## Plasma polar acids and sugars during 72-hour glucagon or saline infusion in adults with overweight or obesity

Healthy adults with overweight or obesity received 72 hours of intravenous saline or glucagon (12.5 or 25 ng/kg/min, ramped over the first 4 hours). Plasma was sampled before the infusion and at 4 and 71 hours. Glucagon stimulates hepatic ketogenesis and gluconeogenesis. The 4-hour draw was not fasted, whereas the others followed an overnight fast.

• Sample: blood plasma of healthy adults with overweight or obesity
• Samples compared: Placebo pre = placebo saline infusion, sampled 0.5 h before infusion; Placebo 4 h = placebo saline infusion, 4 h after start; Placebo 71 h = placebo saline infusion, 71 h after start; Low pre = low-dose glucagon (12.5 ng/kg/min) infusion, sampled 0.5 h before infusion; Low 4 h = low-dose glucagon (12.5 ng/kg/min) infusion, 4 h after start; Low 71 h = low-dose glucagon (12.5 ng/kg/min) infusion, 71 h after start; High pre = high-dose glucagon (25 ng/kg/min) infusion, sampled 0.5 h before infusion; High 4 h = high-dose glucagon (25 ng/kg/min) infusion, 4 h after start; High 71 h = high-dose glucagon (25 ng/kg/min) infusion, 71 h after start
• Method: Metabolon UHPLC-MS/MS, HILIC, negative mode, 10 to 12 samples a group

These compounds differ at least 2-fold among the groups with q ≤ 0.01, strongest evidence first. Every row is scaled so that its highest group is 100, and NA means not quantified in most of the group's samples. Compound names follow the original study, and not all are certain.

| metabolite | Placebo pre | Placebo 4 h | Placebo 71 h | Low pre | Low 4 h | Low 71 h | High pre | High 4 h | High 71 h |
| --- | --- | --- | --- | --- | --- | --- | --- | --- | --- |
| 3-Hydroxybutyric acid | 25 | 72 | 15 | 21 | 6 | 50 | 14 | 3 | 100 |
| chiro-Inositol | 15 | 8 | 100 | 10 | 3 | 70 | 9 | 3 | 30 |
| S-Methylcysteine | 78 | 69 | 100 | 87 | 63 | 31 | 83 | 54 | 10 |
| 2,3-Dihydroxybutyric acid | 95 | 68 | 82 | 100 | 61 | 28 | 99 | 99 | 21 |
| Galactonic acid | 45 | 49 | 100 | 51 | 4 | 52 | 8 | 4 | 9 |
| Glycerophosphoglycerol | 100 | 40 | 59 | 90 | 54 | 10 | 90 | 57 | 11 |
| N-delta-Acetylornithine | 100 | 84 | 97 | 78 | 63 | 31 | 72 | 48 | 12 |
| 2,3-Dihydroxyisovaleric acid | 100 | 63 | 82 | 86 | 48 | 47 | 83 | 35 | 31 |
| 3-Hydroxysebacic acid | 44 | 100 | 41 | 45 | 20 | 71 | 43 | 17 | 49 |
| Pentonic acid (tentative) | 100 | 54 | 71 | 87 | 47 | 40 | 75 | 38 | 36 |
| Dihydrocaffeic acid sulfate | 100 | 15 | 80 | 58 | 10 | 49 | 89 | 10 | 44 |
| Guanidoacetic acid | 95 | 100 | 90 | 92 | 75 | 53 | 85 | 61 | 35 |
| N-Acetylglutamine | 70 | 66 | 74 | 100 | 63 | 48 | 90 | 54 | 31 |
| Decadienedioic acid | 73 | 76 | 67 | 52 | 39 | 100 | 70 | 13 | 64 |
| Homocitrulline | 62 | 60 | 47 | 49 | 26 | 72 | 51 | 23 | 100 |
| N-Acetylglycine | 59 | 71 | 51 | 77 | 46 | 100 | 47 | 29 | 71 |
| p-Cresol glucuronide (tentative) | 65 | 74 | 16 | 31 | 16 | 15 | 100 | 50 | 18 |
| Sebacic acid | 56 | 100 | 37 | 64 | 29 | 62 | 66 | 26 | 66 |
| 3-Hydroxyisobutyric acid | 41 | 43 | 50 | 44 | 31 | 82 | 62 | 30 | 100 |
| N-Formylanthranilic acid | 57 | 49 | 56 | 52 | 60 | 93 | 57 | 69 | 100 |
| Suberic acid | 49 | 100 | 46 | 60 | 45 | 78 | 47 | 43 | 58 |

The ketone body 3-hydroxybutyric acid is highest after 71 hours of high-dose glucagon, intermediate at the low dose and low in the placebo arm at the same time point, consistent with glucagon's ketogenic action. chiro-Inositol and galactonic acid peak in the placebo 71-hour group, which more likely reflects diet than treatment.